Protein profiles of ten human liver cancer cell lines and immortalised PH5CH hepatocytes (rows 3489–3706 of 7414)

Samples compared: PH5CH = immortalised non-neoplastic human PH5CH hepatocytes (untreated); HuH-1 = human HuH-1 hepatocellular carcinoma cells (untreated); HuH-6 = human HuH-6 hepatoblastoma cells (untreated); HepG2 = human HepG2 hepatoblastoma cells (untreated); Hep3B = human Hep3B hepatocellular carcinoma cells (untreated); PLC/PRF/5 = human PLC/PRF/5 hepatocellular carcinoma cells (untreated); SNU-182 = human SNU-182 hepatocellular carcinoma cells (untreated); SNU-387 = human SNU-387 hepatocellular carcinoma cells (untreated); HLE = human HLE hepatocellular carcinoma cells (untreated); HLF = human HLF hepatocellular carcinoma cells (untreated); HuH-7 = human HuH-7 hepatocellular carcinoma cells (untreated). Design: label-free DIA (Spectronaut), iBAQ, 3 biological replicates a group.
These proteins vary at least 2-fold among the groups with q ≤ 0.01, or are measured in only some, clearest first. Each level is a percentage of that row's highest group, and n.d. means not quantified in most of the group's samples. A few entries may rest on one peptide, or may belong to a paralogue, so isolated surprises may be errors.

Gene,Name,PH5CH,HuH-1,HuH-6,HepG2,Hep3B,PLC/PRF/5,SNU-182,SNU-387,HLE,HLF,HuH-7
HABP4,Intracellular hyaluronan-binding protein 4,39,76,44,48,23,82,23,29,100,81,88
GSTCD,Glutathione S-transferase C-terminal domain-containing protein,42,43,43,47,60,100,80,15,32,29,45
DCAF5,DDB1- and CUL4-associated factor 5,49,n.d.,54,97,39,n.d.,100,21,35,13,78
YARS2,"Tyrosine--tRNA ligase, mitochondrial",52,49,81,86,55,88,100,24,59,54,53
YARS1,"Tyrosine--tRNA ligase, cytoplasmic",36,58,100,71,54,58,51,74,90,94,54
YOD1,Ubiquitin thioesterase OTU1,14,59,12,25,100,42,73,7,2,15,79
UBE2E3,Ubiquitin-conjugating enzyme E2 E3,47,71,74,34,77,81,94,36,100,77,41
HYCC1,Hyccin,40,11,20,15,23,21,45,100,11,14,18
CKAP2,Cytoskeleton-associated protein 2,100,20,45,16,25,38,22,39,18,30,37
ASXL1,Polycomb group protein ASXL1,44,26,64,48,51,9,16,n.d.,75,100,37
DEK,Protein DEK,100,49,35,52,75,49,35,71,74,74,38
SIRT5,"NAD-dependent protein deacylase sirtuin-5, mitochondrial",28,24,36,100,70,43,30,32,34,35,24
RNF123,E3 ubiquitin-protein ligase RNF123,10,91,54,79,84,49,73,90,100,100,50
AATF,Protein AATF,47,86,50,100,34,69,82,32,86,79,41
VAMP7,Vesicle-associated membrane protein 7,55,78,49,33,38,98,100,82,68,73,49
PAPSS1,Bifunctional 3'-phosphoadenosine 5'-phosphosulfate synthase 1,49,30,58,100,38,47,59,32,29,39,42
TENT5A,Terminal nucleotidyltransferase 5A,n.d.,n.d.,42,7,n.d.,100,n.d.,n.d.,n.d.,n.d.,18
CHLSN,Protein cholesin,72,32,100,63,42,26,30,38,37,41,34
MAD1L1,Mitotic spindle assembly checkpoint protein MAD1,98,53,81,93,100,32,69,68,54,52,61
NCAPG,Condensin complex subunit 3,100,50,50,29,74,50,39,56,64,62,61
PRUNE1,Exopolyphosphatase PRUNE1,29,56,25,29,54,100,52,24,31,36,21
ATIC,Bifunctional purine biosynthesis protein ATIC,33,40,57,78,71,100,32,35,44,62,39
SSH1,Protein phosphatase Slingshot homolog 1,56,11,16,16,17,65,100,95,53,57,30
ATAD2B,ATPase family AAA domain-containing protein 2B,56,68,100,76,40,26,53,8,13,22,67
ZNF595,Zinc finger protein 595,8,n.d.,18,n.d.,14,9,n.d.,n.d.,100,28,18
CAND2,Cullin-associated NEDD8-dissociated protein 2,5,n.d.,4,n.d.,20,n.d.,100,n.d.,n.d.,n.d.,n.d.
FAM83B,Protein FAM83B,n.d.,n.d.,59,n.d.,63,n.d.,100,n.d.,n.d.,8,n.d.
OXNAD1,Oxidoreductase NAD-binding domain-containing protein 1,37,40,53,100,77,24,83,53,24,16,62
PABIR2,PABIR family member 2,19,7,100,6,9,2,16,27,22,12,6
PHKA1,"Phosphorylase b kinase regulatory subunit alpha, skeletal muscle isoform",11,24,50,53,8,45,100,49,62,39,n.d.
TTC4,Tetratricopeptide repeat protein 4,88,91,100,61,23,83,37,63,47,48,40
UBE2F,NEDD8-conjugating enzyme UBE2F,19,29,100,57,45,48,52,36,19,20,46
ARG2,"Arginase-2, mitochondrial",37,n.d.,45,30,10,28,n.d.,n.d.,5,45,100
MPDZ,Multiple PDZ domain protein,51,20,32,26,35,31,100,55,56,59,47
RIOK1,Serine/threonine-protein kinase RIO1,65,48,61,100,58,25,28,39,81,92,38
TRAPPC5,Trafficking protein particle complex subunit 5,97,55,42,29,46,36,60,100,81,76,43
AARSD1,Alanyl-tRNA editing protein Aarsd1,41,67,62,35,100,65,47,36,65,72,86
MRPL32,Large ribosomal subunit protein bL32m,28,77,55,100,30,66,64,15,34,46,38
IRF9,Interferon regulatory factor 9,31,n.d.,54,n.d.,n.d.,33,6,n.d.,100,96,n.d.
KLHL9,Kelch-like protein 9,28,20,32,51,36,14,100,n.d.,37,30,37
RPN1,Dolichyl-diphosphooligosaccharide--protein glycosyltransferase subunit 1,42,47,82,83,78,91,61,95,35,40,100
ZZEF1,Zinc finger ZZ-type and EF-hand domain-containing protein 1,79,100,35,36,59,64,13,52,32,68,68
NCAPD3,Condensin-2 complex subunit D3,73,60,64,20,32,41,42,69,75,100,58
BEND3,BEN domain-containing protein 3,42,80,60,93,75,54,20,11,33,28,100
EGLN1,Egl nine homolog 1,19,46,19,38,100,55,20,19,48,63,77
NAT1,Arylamine N-acetyltransferase 1,36,61,16,18,59,100,7,n.d.,15,11,29
TMEM165,Putative divalent cation/proton antiporter TMEM165,48,25,43,38,49,39,49,100,47,51,40
RAC1,Ras-related C3 botulinum toxin substrate 1,49,34,33,32,52,34,56,100,48,45,36
POLB,DNA polymerase beta,45,54,60,83,99,100,34,18,22,47,82
AGTRAP,Type-1 angiotensin II receptor-associated protein,46,39,75,50,33,100,90,63,56,57,27
UBQLN2,Ubiquilin-2,53,31,23,24,18,41,50,83,100,62,35
GTF2F1,General transcription factor IIF subunit 1,95,48,59,77,50,35,74,100,72,71,76
SLX4,Structure-specific endonuclease subunit SLX4,54,87,38,35,100,6,29,68,41,35,50
THOC3,THO complex subunit 3,39,72,50,33,39,26,100,48,41,27,60
LMBRD1,Lysosomal cobalamin transport escort protein LMBD1,22,36,17,29,68,56,17,100,32,20,79
FBXO38,F-box only protein 38,55,20,49,77,33,8,51,100,47,41,50
MND1,Meiotic nuclear division protein 1 homolog,60,9,18,14,7,10,26,4,100,72,13
MAP4K2,Mitogen-activated protein kinase kinase kinase kinase 2,36,20,32,16,74,62,48,36,56,100,24
STC2,Stanniocalcin-2,77,n.d.,25,10,4,n.d.,40,76,22,100,4
XRCC3,DNA repair protein XRCC3,88,45,50,18,24,60,12,n.d.,95,100,46
CDS2,Phosphatidate cytidylyltransferase 2,38,20,75,100,22,42,54,86,53,65,32
IPO9,Importin-9,74,22,30,31,100,43,46,50,42,65,42
HAL,Histidine ammonia-lyase,n.d.,n.d.,3,3,7,100,n.d.,8,5,6,7
FKBP4,Peptidyl-prolyl cis-trans isomerase FKBP4,100,97,92,53,96,72,53,28,58,41,49
GPATCH11,G patch domain-containing protein 11,88,54,72,57,18,43,60,67,79,100,47
TRAF3,TNF receptor-associated factor 3,38,n.d.,8,9,29,10,100,26,22,n.d.,34
TMEM59,Transmembrane protein 59,11,27,21,88,25,100,80,33,38,32,84
ST3GAL5,"Lactosylceramide alpha-2,3-sialyltransferase",11,n.d.,n.d.,n.d.,5,10,100,n.d.,17,24,n.d.
RFX7,DNA-binding protein RFX7,100,27,4,45,91,n.d.,7,n.d.,4,4,n.d.
ALDOA,Fructose-bisphosphate aldolase A,56,44,31,44,43,50,74,100,50,60,46
SUGT1,Protein SGT1 homolog,74,40,61,50,24,85,48,84,53,76,100
SCRN3,Secernin-3,37,56,19,18,19,47,43,100,33,54,28
UBA1,Ubiquitin-like modifier-activating enzyme 1,46,100,37,38,36,69,49,98,57,50,71
DPY19L1,Protein C-mannosyl-transferase DPY19L1,34,17,22,23,43,29,32,100,44,39,16
RRP12,RRP12-like protein,62,81,65,78,35,62,48,36,100,82,34
FHIP2A,FHF complex subunit HOOK interacting protein 2A,70,58,48,16,19,52,89,100,42,63,37
POC5,Centrosomal protein POC5,79,n.d.,n.d.,n.d.,6,n.d.,36,n.d.,100,75,31
SFR1,Swi5-dependent recombination DNA repair protein 1 homolog,18,36,100,16,6,43,8,15,28,50,22
MAPDA,N6-Methyl-AMP deaminase,33,100,24,56,54,76,81,50,41,52,12
ARFGEF3,Brefeldin A-inhibited guanine nucleotide-exchange protein 3,18,22,35,20,67,100,64,36,12,11,39
AP1S1,AP-1 complex subunit sigma-1A,67,84,40,79,61,67,25,34,47,57,100
BCL2L1,Bcl-2-like protein 1,62,37,100,70,67,32,41,51,30,29,88
GTF2I,General transcription factor II-I,78,91,49,57,100,69,68,53,40,30,78
ACTBL2,Beta-actin-like protein 2,47,26,33,30,50,24,64,100,47,36,32
ARHGEF1,Rho guanine nucleotide exchange factor 1,40,53,28,41,100,44,68,74,51,60,42
MAPKAPK3,MAP kinase-activated protein kinase 3,22,73,100,95,66,42,30,57,64,61,19
YKT6,Synaptobrevin homolog YKT6,60,30,61,31,62,49,59,100,42,53,28
ALDH9A1,4-trimethylaminobutyraldehyde dehydrogenase,43,79,44,33,36,85,32,100,42,56,38
LYAR,Cell growth-regulating nucleolar protein,68,67,79,88,75,100,42,19,85,84,86
PLD2,Phospholipase D2,71,100,82,33,68,47,24,37,17,23,53
PPIL2,RING-type E3 ubiquitin-protein ligase PPIL2,40,40,50,51,83,39,100,19,44,52,58
MMACHC,Cyanocobalamin reductase / alkylcobalamin dealkylase,27,42,58,28,42,15,29,9,52,100,16
QTRT1,Queuine tRNA-ribosyltransferase catalytic subunit 1,85,62,27,98,68,54,64,42,100,77,87
RBM19,Probable RNA-binding protein 19,60,75,100,83,51,61,49,31,73,72,58
TAF3,Transcription initiation factor TFIID subunit 3,7,60,52,65,30,38,n.d.,26,45,29,100
MARK2,Serine/threonine-protein kinase MARK2,100,59,59,35,92,66,68,32,92,74,56
RCL1,RNA 3'-terminal phosphate cyclase-like protein,66,45,82,100,43,31,64,35,75,72,34
LRRC57,Leucine-rich repeat-containing protein 57,48,53,18,35,46,100,68,63,46,40,39
AP2A1,AP-2 complex subunit alpha-1,55,49,33,45,46,62,91,100,52,62,43
PRKAA1,5'-AMP-activated protein kinase catalytic subunit alpha-1,59,60,29,40,53,58,100,78,63,70,73
KIAA1191,Putative monooxygenase p33MONOX,84,19,10,55,16,27,100,28,79,70,43
TANGO6,Transport and Golgi organization protein 6 homolog,66,52,20,61,34,30,43,15,94,100,22
PRKACB,cAMP-dependent protein kinase catalytic subunit beta,14,39,13,13,10,48,35,100,13,19,12
TWF1,Twinfilin-1,41,44,35,32,29,100,48,55,93,64,73
XPNPEP1,Xaa-Pro aminopeptidase 1,43,50,77,30,29,100,69,68,50,40,39
INCENP,Inner centromere protein,100,54,75,28,82,38,27,43,75,59,67
BTF3L4,Transcription factor BTF3 homolog 4,41,31,75,66,50,26,100,52,81,79,46
ANKRD27,Ankyrin repeat domain-containing protein 27,42,94,31,22,46,81,33,72,83,100,32
RABGAP1L,Rab GTPase-activating protein 1-like,49,36,25,48,56,100,16,58,53,71,29
PACSIN2,Protein kinase C and casein kinase substrate in neurons protein 2,41,41,100,66,69,46,35,64,30,29,61
ARAF,Serine/threonine-protein kinase A-Raf,70,60,27,25,51,75,46,100,48,38,45
THYN1,Thymocyte nuclear protein 1,44,92,56,100,33,51,97,73,61,62,52
HMCES,Abasic site processing protein HMCES,100,76,95,48,42,63,24,37,71,94,60
DDI2,Protein DDI1 homolog 2,28,43,76,100,55,62,69,44,62,46,79
CWF19L2,CWF19-like protein 2,40,100,66,76,63,86,59,11,57,67,72
RRN3,RNA polymerase I-specific transcription initiation factor RRN3,100,32,42,58,34,21,63,33,51,61,33
MRPL19,Large ribosomal subunit protein bL19m,38,67,59,100,42,53,48,36,44,43,33
PITHD1,PITH domain-containing protein 1,48,39,99,45,59,62,100,98,62,63,34
NBEAL2,Neurobeachin-like protein 2,19,82,81,57,51,100,8,6,12,9,25
BSG,Basigin,69,39,29,97,30,27,46,100,27,26,62
PDE3B,"cGMP-inhibited 3',5'-cyclic phosphodiesterase 3B",22,72,11,40,82,24,11,58,21,11,100
ABCB7,"Iron-sulfur clusters transporter ABCB7, mitochondrial",50,83,66,48,42,100,100,74,78,67,32
HSD17B10,3-hydroxyacyl-CoA dehydrogenase type-2,59,87,55,55,32,97,75,100,58,51,80
CYB5A,Cytochrome b5,71,23,100,72,94,14,21,46,39,15,59
STX16,Syntaxin-16,35,30,20,32,28,35,100,51,29,21,19
NSMCE3,Non-structural maintenance of chromosomes element 3 homolog,100,34,57,92,42,63,21,32,72,80,13
DNAH3,Dynein axonemal heavy chain 3,9,100,63,43,6,64,18,5,9,37,27
SDHAF2,"Succinate dehydrogenase assembly factor 2, mitochondrial",36,54,20,38,91,31,100,7,16,41,34
ABI1,Abl interactor 1,40,56,44,33,37,48,25,100,63,54,50
IDH3A,"Isocitrate dehydrogenase [NAD] subunit alpha, mitochondrial",56,85,47,60,28,89,90,100,50,37,68
GEMIN5,Gem-associated protein 5,81,94,80,83,32,49,85,40,100,82,65
MSRB2,"Methionine-R-sulfoxide reductase B2, mitochondrial",n.d.,39,79,54,34,68,100,61,15,19,31
MAN2B1,Lysosomal alpha-mannosidase,42,16,46,63,72,100,51,14,11,33,62
ST3GAL4,"CMP-N-acetylneuraminate-beta-galactosamide-alpha-2,3-sialyltransferase 4",33,52,14,20,5,100,27,57,33,23,9
RANGAP1,Ran GTPase-activating protein 1,78,45,71,41,100,52,45,42,68,69,53
ARFGEF2,Brefeldin A-inhibited guanine nucleotide-exchange protein 2,26,66,45,98,24,100,47,34,43,67,40
CASP3,Caspase-3,31,38,40,100,30,30,20,26,60,71,40
SUV39H1,Histone-lysine N-methyltransferase SUV39H1,58,48,17,n.d.,12,3,17,12,100,84,45
EIF5A2,Eukaryotic translation initiation factor 5A-2,26,29,14,13,13,100,47,35,24,24,23
AVL9,Late secretory pathway protein AVL9 homolog,39,41,50,42,78,100,52,35,24,39,20
PICALM,Phosphatidylinositol-binding clathrin assembly protein,31,44,35,33,34,40,51,100,59,60,43
CARHSP1,Calcium-regulated heat-stable protein 1,62,26,27,100,83,33,44,57,42,72,65
APC,Adenomatous polyposis coli protein,57,87,7,33,71,58,21,24,74,100,40
MYO1C,Unconventional myosin-Ic,62,51,38,25,44,21,23,82,50,100,26
RAP2C,Ras-related protein Rap-2c,53,44,62,70,75,31,72,100,38,38,47
GPATCH1,G patch domain-containing protein 1,27,68,26,51,30,38,100,18,50,59,37
PRKRA,Interferon-inducible double-stranded RNA-dependent protein kinase activator A,28,38,79,73,50,72,100,65,58,51,61
SLC35E1,Solute carrier family 35 member E1,63,40,27,56,66,75,46,100,37,35,64
SNX3,Sorting nexin-3,39,28,35,23,30,44,38,100,57,42,40
MRPL3,Large ribosomal subunit protein uL3m,34,67,78,100,34,61,43,28,40,44,34
RNF11,RING finger protein 11,42,n.d.,12,n.d.,15,n.d.,n.d.,100,88,n.d.,26
BLTP3B,Bridge-like lipid transfer protein family member 3B,20,49,21,15,41,38,16,11,27,39,100
CRYBG3,Very large A-kinase anchor protein,6,10,6,8,3,6,4,30,67,91,100
RHOA,Transforming protein RhoA,45,47,42,32,32,51,50,100,61,55,50
GPR107,Protein GPR107,44,43,100,68,49,62,47,34,12,22,87
COASY,Bifunctional coenzyme A synthase,42,50,55,87,80,100,35,76,23,38,65
PMM2,Phosphomannomutase 2,42,39,59,78,39,100,35,57,31,39,50
EEF2,Elongation factor 2,50,81,48,57,100,72,39,55,57,58,94
BOK,Bcl-2-related ovarian killer protein,8,n.d.,7,100,13,n.d.,40,16,16,9,11
SNX17,Sorting nexin-17,68,49,63,47,35,44,78,74,99,100,48
NIPBL,Nipped-B-like protein,63,41,48,37,60,62,100,56,23,24,84
ACAD10,Acyl-CoA dehydrogenase family member 10,15,33,99,100,41,62,28,10,47,56,57
SIDT2,SID1 transmembrane family member 2,10,17,24,21,6,100,14,10,11,19,18
NR2F2,COUP transcription factor 2,100,24,25,26,13,76,14,10,22,18,54
PTGR2,Prostaglandin reductase 2,29,26,29,14,79,21,21,28,35,27,100
UNC45A,Protein unc-45 homolog A,74,81,53,59,66,100,33,56,63,72,42
TMUB1,Transmembrane and ubiquitin-like domain-containing protein 1,41,36,30,14,44,92,27,100,25,15,44
NCOA4,Nuclear receptor coactivator 4,31,44,61,100,45,12,23,33,38,40,60
YTHDC1,YTH domain-containing protein 1,50,100,59,54,77,57,55,28,44,51,79
TMEM40,Transmembrane protein 40,25,n.d.,15,n.d.,n.d.,n.d.,n.d.,n.d.,100,93,n.d.
RTN2,Reticulon-2,n.d.,n.d.,n.d.,15,n.d.,100,n.d.,n.d.,n.d.,5,n.d.
MAPK9,Mitogen-activated protein kinase 9,37,21,35,47,37,24,100,96,31,48,44
GOLGB1,Golgin subfamily B member 1,41,54,57,56,48,67,64,100,36,34,65
DVL1,Segment polarity protein dishevelled homolog DVL-1,42,14,47,55,41,42,33,100,62,57,13
STARD3NL,STARD3 N-terminal-like protein,40,23,43,9,18,35,63,44,100,62,32
SLIRP,"SRA stem-loop-interacting RNA-binding protein, mitochondrial",41,63,77,100,51,89,51,28,35,32,34
ABHD6,Monoacylglycerol lipase ABHD6,10,83,73,100,27,61,37,22,53,46,55
TMEM38B,Trimeric intracellular cation channel type B,35,100,61,56,40,84,17,42,36,41,50
PMPCA,Mitochondrial-processing peptidase subunit alpha,41,56,83,100,60,47,59,33,29,34,61
DDX27,Probable ATP-dependent RNA helicase DDX27,61,100,72,88,42,75,63,39,94,95,53
ADAMTSL4,ADAMTS-like protein 4,66,25,21,94,93,41,39,97,40,49,100
PKN2,Serine/threonine-protein kinase N2,60,71,39,53,33,80,67,100,94,88,57
GCC1,GRIP and coiled-coil domain-containing protein 1,56,36,44,42,52,54,57,100,18,12,37
CCDC137,Coiled-coil domain-containing protein 137,26,37,19,42,21,37,25,17,100,53,14
MBNL3,Muscleblind-like protein 3,n.d.,24,57,100,43,n.d.,n.d.,n.d.,n.d.,n.d.,18
ZDHHC17,Palmitoyltransferase ZDHHC17,46,22,28,41,25,32,100,20,6,6,66
ZNF34,Zinc finger protein 34,67,n.d.,11,n.d.,100,n.d.,n.d.,29,56,64,77
CYB5R1,NADH-cytochrome b5 reductase 1,49,33,26,40,62,100,30,46,26,41,34
CD81,CD81 antigen,21,20,38,n.d.,14,12,45,100,20,22,12
EED,Polycomb protein EED,56,82,94,59,72,71,39,29,100,92,60
HIGD1A,"HIG1 domain family member 1A, mitochondrial",23,85,100,88,40,63,56,15,46,19,89
TIMM21,Mitochondrial import inner membrane translocase subunit Tim21,69,59,85,89,54,66,56,24,77,100,36
HGSNAT,Heparan-alpha-glucosaminide N-acetyltransferase,45,11,42,19,55,100,41,29,12,15,74
CDKN2C,Cyclin-dependent kinase 4 inhibitor C,12,8,n.d.,n.d.,n.d.,n.d.,n.d.,100,35,20,5
SEC16A,Protein transport protein Sec16A,49,68,49,49,52,59,50,42,36,32,100
STX7,Syntaxin-7,24,20,12,20,41,32,21,100,58,24,46
CRTC1,CREB-regulated transcription coactivator 1,79,28,22,50,72,21,46,100,54,40,65
NCK2,Cytoplasmic protein NCK2,68,28,45,38,82,26,50,100,29,32,72
TSC1,Hamartin,58,55,100,63,79,15,89,41,42,32,96
SETMAR,Histone-lysine N-methyltransferase SETMAR,46,41,51,51,100,10,63,n.d.,38,28,50
GPKOW,G-patch domain and KOW motifs-containing protein,80,74,53,47,53,67,35,54,82,87,100
GIPC2,PDZ domain-containing protein GIPC2,n.d.,13,24,100,23,n.d.,n.d.,n.d.,n.d.,n.d.,10
SNX19,Sorting nexin-19,31,38,33,13,19,8,89,37,88,100,16
CENPH,Centromere protein H,76,24,41,10,14,34,17,36,100,50,12
SEC14L2,SEC14-like protein 2,78,55,10,77,n.d.,36,9,54,52,100,n.d.
LRCH4,Leucine-rich repeat and calponin homology domain-containing protein 4,57,4,59,48,68,61,100,50,19,41,88
CNDP2,Cytosolic non-specific dipeptidase,58,35,93,91,66,84,61,70,87,100,58
VRK3,Serine/threonine-protein kinase VRK3,43,100,52,34,79,100,51,27,42,21,90
PON3,Serum paraoxonase/lactonase 3,n.d.,21,n.d.,16,45,100,n.d.,n.d.,n.d.,n.d.,18
ELF2,ETS-related transcription factor Elf-2,47,13,20,25,20,12,20,9,33,100,63
PAK6,Serine/threonine-protein kinase PAK 6,n.d.,2,100,n.d.,46,n.d.,n.d.,n.d.,n.d.,n.d.,45
SLC39A11,Zinc transporter ZIP11,20,44,47,65,92,67,48,79,35,29,100
GSTA4,Glutathione S-transferase A4,n.d.,100,3,18,2,18,10,n.d.,3,18,5
SPR,Sepiapterin reductase,22,100,41,60,69,83,22,47,70,37,53
TTC19,"Tetratricopeptide repeat protein 19, mitochondrial",29,35,100,69,27,37,6,33,43,92,16
PDSS2,All trans-polyprenyl-diphosphate synthase PDSS2,29,42,34,82,93,100,9,40,43,37,88
SKI,Ski oncogene,n.d.,5,21,58,n.d.,100,n.d.,n.d.,80,65,67
ZNF787,Zinc finger protein 787,37,100,51,100,91,62,39,8,89,76,81